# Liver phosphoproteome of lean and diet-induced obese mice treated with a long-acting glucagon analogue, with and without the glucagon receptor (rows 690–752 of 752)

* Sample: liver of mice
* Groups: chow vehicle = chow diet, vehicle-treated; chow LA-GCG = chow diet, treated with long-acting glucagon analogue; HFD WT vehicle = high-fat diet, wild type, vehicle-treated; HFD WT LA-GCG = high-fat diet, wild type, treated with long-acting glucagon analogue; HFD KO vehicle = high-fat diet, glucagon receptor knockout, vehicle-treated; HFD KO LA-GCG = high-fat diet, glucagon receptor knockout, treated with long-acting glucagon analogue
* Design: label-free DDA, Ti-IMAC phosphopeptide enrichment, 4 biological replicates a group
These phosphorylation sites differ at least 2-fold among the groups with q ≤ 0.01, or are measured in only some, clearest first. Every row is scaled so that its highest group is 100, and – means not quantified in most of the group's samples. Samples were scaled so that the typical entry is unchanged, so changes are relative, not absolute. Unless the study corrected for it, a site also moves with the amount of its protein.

* Kti12 S157 Protein KTI12 homolog [Q9D1R2]	chow vehicle = 72, chow LA-GCG = 47, HFD WT vehicle = 67, HFD WT LA-GCG = 51, HFD KO vehicle = 78, HFD KO LA-GCG = 100
* Nectin3 S465 Nectin-3 [Q9JLB9]	chow vehicle = 33, chow LA-GCG = 100, HFD WT vehicle = –, HFD WT LA-GCG = 59, HFD KO vehicle = –, HFD KO LA-GCG = –
* Lman1 S433 Protein ERGIC-53 [Q9D0F3]	chow vehicle = 38, chow LA-GCG = 76, HFD WT vehicle = 100, HFD WT LA-GCG = 37, HFD KO vehicle = 18, HFD KO LA-GCG = –
* Cdc42ep4 S140 Cdc42 effector protein 4 [Q9JM96]	chow vehicle = 100, chow LA-GCG = 46, HFD WT vehicle = 90, HFD WT LA-GCG = 60, HFD KO vehicle = 87, HFD KO LA-GCG = 91
* Tceanc2 S91 Transcription elongation factor A N-terminal and central domain-containing protein 2 [Q8R2M0]	chow vehicle = 51, chow LA-GCG = 100, HFD WT vehicle = 50, HFD WT LA-GCG = 98, HFD KO vehicle = 60, HFD KO LA-GCG = 50
* Eepd1 S16 Endonuclease/exonuclease/phosphatase family domain-containing protein 1 [Q3TGW2]	chow vehicle = 50, chow LA-GCG = –, HFD WT vehicle = 73, HFD WT LA-GCG = 35, HFD KO vehicle = 96, HFD KO LA-GCG = 100
* Fnbp1l S488 Formin-binding protein 1-like [Q8K012]	chow vehicle = 68, chow LA-GCG = 100, HFD WT vehicle = 64, HFD WT LA-GCG = 95, HFD KO vehicle = 61, HFD KO LA-GCG = 50
* Rpl27 S34 Large ribosomal subunit protein eL27 [P61358]	chow vehicle = 89, chow LA-GCG = 100, HFD WT vehicle = 64, HFD WT LA-GCG = 52, HFD KO vehicle = 58, HFD KO LA-GCG = 49
* Nrbp2 S20 Nuclear receptor-binding protein 2 [Q91V36]	chow vehicle = 62, chow LA-GCG = 100, HFD WT vehicle = 50, HFD WT LA-GCG = 59, HFD KO vehicle = 45, HFD KO LA-GCG = 47
* Arl13b S328 ADP-ribosylation factor-like protein 13B [Q640N2]	chow vehicle = 59, chow LA-GCG = 100, HFD WT vehicle = 50, HFD WT LA-GCG = 53, HFD KO vehicle = 48, HFD KO LA-GCG = –
* Ctnnb1 T551 Catenin beta-1 [Q02248]	chow vehicle = 66, chow LA-GCG = 100, HFD WT vehicle = 53, HFD WT LA-GCG = 63, HFD KO vehicle = –, HFD KO LA-GCG = 49
* Scp2 S8 Sterol carrier protein 2 [P32020]	chow vehicle = 77, chow LA-GCG = 46, HFD WT vehicle = 95, HFD WT LA-GCG = 100, HFD KO vehicle = 96, HFD KO LA-GCG = 82
* Shank3 T1234 SH3 and multiple ankyrin repeat domains protein 3 [Q4ACU6]	chow vehicle = 82, chow LA-GCG = 100, HFD WT vehicle = 72, HFD WT LA-GCG = 86, HFD KO vehicle = 55, HFD KO LA-GCG = 46
* Clcc1 S433 Chloride channel CLIC-like protein 1 [Q99LI2]	chow vehicle = 60, chow LA-GCG = 49, HFD WT vehicle = 100, HFD WT LA-GCG = 66, HFD KO vehicle = 76, HFD KO LA-GCG = 92
* Eps15l1 S255 Epidermal growth factor receptor substrate 15-like 1 [Q60902]	chow vehicle = 82, chow LA-GCG = 48, HFD WT vehicle = 76, HFD WT LA-GCG = 100, HFD KO vehicle = 62, HFD KO LA-GCG = 74
* Fam83h S522 Protein FAM83H [Q148V8]	chow vehicle = 80, chow LA-GCG = 47, HFD WT vehicle = 80, HFD WT LA-GCG = 55, HFD KO vehicle = 86, HFD KO LA-GCG = 100
* Ctnnd1 S230 Catenin delta-1 [P30999]	chow vehicle = 100, chow LA-GCG = 46, HFD WT vehicle = 95, HFD WT LA-GCG = 77, HFD KO vehicle = 76, HFD KO LA-GCG = 78
* Mtfr1l S100 Mitochondrial fission regulator 1-like [Q9CWE0]	chow vehicle = 100, chow LA-GCG = 75, HFD WT vehicle = 65, HFD WT LA-GCG = 61, HFD KO vehicle = 58, HFD KO LA-GCG = 47
* Irf2bp2 S169 Interferon regulatory factor 2-binding protein 2 [E9Q1P8]	chow vehicle = 57, chow LA-GCG = 78, HFD WT vehicle = 67, HFD WT LA-GCG = 100, HFD KO vehicle = 60, HFD KO LA-GCG = 48
* Irf2bp2 S71 Interferon regulatory factor 2-binding protein 2 [E9Q1P8]	chow vehicle = 55, chow LA-GCG = 97, HFD WT vehicle = 61, HFD WT LA-GCG = 100, HFD KO vehicle = 49, HFD KO LA-GCG = 57
* Sqstm1 S24 Sequestosome-1 [Q64337]	chow vehicle = –, chow LA-GCG = 59, HFD WT vehicle = 25, HFD WT LA-GCG = 100, HFD KO vehicle = –, HFD KO LA-GCG = 22
* Tat S448 Tyrosine aminotransferase [Q8QZR1]	chow vehicle = –, chow LA-GCG = 100, HFD WT vehicle = –, HFD WT LA-GCG = 49, HFD KO vehicle = –, HFD KO LA-GCG = –
* Bag3 S270 BAG family molecular chaperone regulator 3 [Q9JLV1]	chow vehicle = 73, chow LA-GCG = 100, HFD WT vehicle = 52, HFD WT LA-GCG = 76, HFD KO vehicle = 52, HFD KO LA-GCG = 49
* Adcy6 S53 Adenylate cyclase type 6 [Q01341]	chow vehicle = 75, chow LA-GCG = 55, HFD WT vehicle = 95, HFD WT LA-GCG = 48, HFD KO vehicle = 100, HFD KO LA-GCG = 95
* Nsfl1c S176 NSFL1 cofactor p47 [Q9CZ44]	chow vehicle = 81, chow LA-GCG = 100, HFD WT vehicle = 73, HFD WT LA-GCG = 81, HFD KO vehicle = 49, HFD KO LA-GCG = 52
* Sar1b S164 Small COPII coat GTPase SAR1B [Q9CQC9]	chow vehicle = 43, chow LA-GCG = –, HFD WT vehicle = 65, HFD WT LA-GCG = –, HFD KO vehicle = 93, HFD KO LA-GCG = 100
* Cast S303 Calpastatin [P51125]	chow vehicle = 53, chow LA-GCG = –, HFD WT vehicle = 87, HFD WT LA-GCG = 49, HFD KO vehicle = 100, HFD KO LA-GCG = –
* Arhgap17 S575 Rho GTPase-activating protein 17 [Q3UIA2]	chow vehicle = –, chow LA-GCG = 48, HFD WT vehicle = 64, HFD WT LA-GCG = –, HFD KO vehicle = 100, HFD KO LA-GCG = –
* Lpin2 S186 Phosphatidate phosphatase LPIN2 [Q99PI5]	chow vehicle = 100, chow LA-GCG = –, HFD WT vehicle = –, HFD WT LA-GCG = –, HFD KO vehicle = 51, HFD KO LA-GCG = –
* Mon1a S91 Vacuolar fusion protein MON1 homolog A [Q6PDG8]	chow vehicle = –, chow LA-GCG = 33, HFD WT vehicle = 100, HFD WT LA-GCG = –, HFD KO vehicle = 68, HFD KO LA-GCG = 81
* Ddx41 S66 Probable ATP-dependent RNA helicase DDX41 [Q91VN6]	chow vehicle = 92, chow LA-GCG = 96, HFD WT vehicle = –, HFD WT LA-GCG = 74, HFD KO vehicle = 100, HFD KO LA-GCG = 41
* Bad S170 Bcl2-associated agonist of cell death [Q61337]	chow vehicle = 52, chow LA-GCG = 100, HFD WT vehicle = 64, HFD WT LA-GCG = 78, HFD KO vehicle = –, HFD KO LA-GCG = –
* Ulk1 S637 Serine/threonine-protein kinase ULK1 [O70405]	chow vehicle = 50, chow LA-GCG = 61, HFD WT vehicle = 100, HFD WT LA-GCG = 82, HFD KO vehicle = 65, HFD KO LA-GCG = –
* Rdh7 S221 Retinol dehydrogenase 7 [O88451]	chow vehicle = –, chow LA-GCG = 51, HFD WT vehicle = 100, HFD WT LA-GCG = 72, HFD KO vehicle = 88, HFD KO LA-GCG = 92
* Idi1 S216 Isopentenyl-diphosphate Delta-isomerase 1 [P58044]	chow vehicle = 58, chow LA-GCG = –, HFD WT vehicle = 100, HFD WT LA-GCG = –, HFD KO vehicle = 50, HFD KO LA-GCG = 96
* Prkd3/Prkd1 S395 Serine/threonine-protein kinase D3 [Q8K1Y2]	chow vehicle = 60, chow LA-GCG = 47, HFD WT vehicle = 62, HFD WT LA-GCG = –, HFD KO vehicle = –, HFD KO LA-GCG = 100
* Cyp3a11/Cyp3a41a S134 Cytochrome P450 3A11 [Q64459]	chow vehicle = –, chow LA-GCG = –, HFD WT vehicle = –, HFD WT LA-GCG = –, HFD KO vehicle = 49, HFD KO LA-GCG = 100
* Pah S439 Phenylalanine-4-hydroxylase [P16331]	chow vehicle = 49, chow LA-GCG = 100, HFD WT vehicle = –, HFD WT LA-GCG = 55, HFD KO vehicle = –, HFD KO LA-GCG = –
* Pdha1 S295 Pyruvate dehydrogenase E1 component subunit alpha, somatic form, mitochondrial [P35486]	chow vehicle = –, chow LA-GCG = 98, HFD WT vehicle = 58, HFD WT LA-GCG = 100, HFD KO vehicle = –, HFD KO LA-GCG = –
* Slc10a5 S423 Sodium/bile acid cotransporter 5 [Q5PT54]	chow vehicle = –, chow LA-GCG = 100, HFD WT vehicle = –, HFD WT LA-GCG = 74, HFD KO vehicle = –, HFD KO LA-GCG = –
* Plin5 S155 Perilipin-5 [Q8BVZ1]	chow vehicle = 87, chow LA-GCG = –, HFD WT vehicle = 100, HFD WT LA-GCG = –, HFD KO vehicle = 64, HFD KO LA-GCG = 75
* Sik1 S577 Serine/threonine-protein kinase SIK1 [Q60670]	chow vehicle = –, chow LA-GCG = 100, HFD WT vehicle = –, HFD WT LA-GCG = 65, HFD KO vehicle = –, HFD KO LA-GCG = –
* Tbc1d22a S166 TBC1 domain family member 22A [Q8R5A6]	chow vehicle = –, chow LA-GCG = –, HFD WT vehicle = 100, HFD WT LA-GCG = 52, HFD KO vehicle = 76, HFD KO LA-GCG = –
* Atxn2l S453 Ataxin-2-like protein [Q7TQH0]	chow vehicle = 66, chow LA-GCG = –, HFD WT vehicle = 100, HFD WT LA-GCG = –, HFD KO vehicle = 98, HFD KO LA-GCG = 97
* Stat5a Y694 Signal transducer and activator of transcription 5A [P42230]	chow vehicle = –, chow LA-GCG = –, HFD WT vehicle = –, HFD WT LA-GCG = –, HFD KO vehicle = 69, HFD KO LA-GCG = 100
* Tlcd2 S251 TLC domain-containing protein 2 [Q8VC26]	chow vehicle = 61, chow LA-GCG = –, HFD WT vehicle = 78, HFD WT LA-GCG = –, HFD KO vehicle = 93, HFD KO LA-GCG = 100
* Hint2 S52 Adenosine 5'-monophosphoramidase HINT2 [Q9D0S9]	chow vehicle = 69, chow LA-GCG = –, HFD WT vehicle = 85, HFD WT LA-GCG = –, HFD KO vehicle = 80, HFD KO LA-GCG = 100
* Arhgap17 S574 Rho GTPase-activating protein 17 [Q3UIA2]	chow vehicle = 90, chow LA-GCG = –, HFD WT vehicle = 95, HFD WT LA-GCG = 68, HFD KO vehicle = –, HFD KO LA-GCG = 100
* Clasrp S448 and/or S450 CLK4-associating serine/arginine rich protein [Q8CFC7]	chow vehicle = 98, chow LA-GCG = 73, HFD WT vehicle = 100, HFD WT LA-GCG = –, HFD KO vehicle = 65, HFD KO LA-GCG = 66
* Gorasp1 S376 Golgi reassembly-stacking protein 1 [Q91X51]	chow vehicle = 70, chow LA-GCG = –, HFD WT vehicle = 100, HFD WT LA-GCG = –, HFD KO vehicle = 67, HFD KO LA-GCG = 95
* Ppp1r18 S146 Phostensin [Q8BQ30]	chow vehicle = 100, chow LA-GCG = –, HFD WT vehicle = –, HFD WT LA-GCG = –, HFD KO vehicle = 99, HFD KO LA-GCG = 77
* Fdx1 S66 Adrenodoxin, mitochondrial [P46656]	chow vehicle = 100, chow LA-GCG = 69, HFD WT vehicle = –, HFD WT LA-GCG = –, HFD KO vehicle = 96, HFD KO LA-GCG = 89
* Bclaf1 S646 Bcl-2-associated transcription factor 1 [Q8K019]	chow vehicle = 64, chow LA-GCG = 82, HFD WT vehicle = 100, HFD WT LA-GCG = 85, HFD KO vehicle = –, HFD KO LA-GCG = –
* Flad1 S214 FAD synthase [Q8R123]	chow vehicle = –, chow LA-GCG = 100, HFD WT vehicle = –, HFD WT LA-GCG = 75, HFD KO vehicle = –, HFD KO LA-GCG = –
* Oga S364 Protein O-GlcNAcase [Q9EQQ9]	chow vehicle = 68, chow LA-GCG = –, HFD WT vehicle = 100, HFD WT LA-GCG = 76, HFD KO vehicle = 88, HFD KO LA-GCG = 80
* Arhgap21 S1093 Rho GTPase-activating protein 21 [Q6DFV3]	chow vehicle = 100, chow LA-GCG = –, HFD WT vehicle = 78, HFD WT LA-GCG = –, HFD KO vehicle = 74, HFD KO LA-GCG = 79
* Pja1 S32 E3 ubiquitin-protein ligase Praja-1 [O55176]	chow vehicle = 100, chow LA-GCG = –, HFD WT vehicle = 91, HFD WT LA-GCG = 79, HFD KO vehicle = 94, HFD KO LA-GCG = 91
* Mrtfb S207 Myocardin-related transcription factor B [P59759]	chow vehicle = –, chow LA-GCG = –, HFD WT vehicle = 98, HFD WT LA-GCG = –, HFD KO vehicle = 86, HFD KO LA-GCG = 100
* C2cd2l S660 Phospholipid transfer protein C2CD2L [Q80X80]	chow vehicle = –, chow LA-GCG = –, HFD WT vehicle = 93, HFD WT LA-GCG = –, HFD KO vehicle = 100, HFD KO LA-GCG = –
* Usp10 S359 Ubiquitin carboxyl-terminal hydrolase 10 [P52479]	chow vehicle = –, chow LA-GCG = –, HFD WT vehicle = 95, HFD WT LA-GCG = –, HFD KO vehicle = 93, HFD KO LA-GCG = 100
* Uox S231 Uricase [P25688]	chow vehicle = –, chow LA-GCG = –, HFD WT vehicle = –, HFD WT LA-GCG = 100, HFD KO vehicle = –, HFD KO LA-GCG = –
* Ctnnd1 S862 Catenin delta-1 [P30999]	chow vehicle = –, chow LA-GCG = 100, HFD WT vehicle = –, HFD WT LA-GCG = –, HFD KO vehicle = –, HFD KO LA-GCG = –
* Scarb1 S481 Scavenger receptor class B member 1 [Q61009]	chow vehicle = –, chow LA-GCG = –, HFD WT vehicle = –, HFD WT LA-GCG = 100, HFD KO vehicle = –, HFD KO LA-GCG = –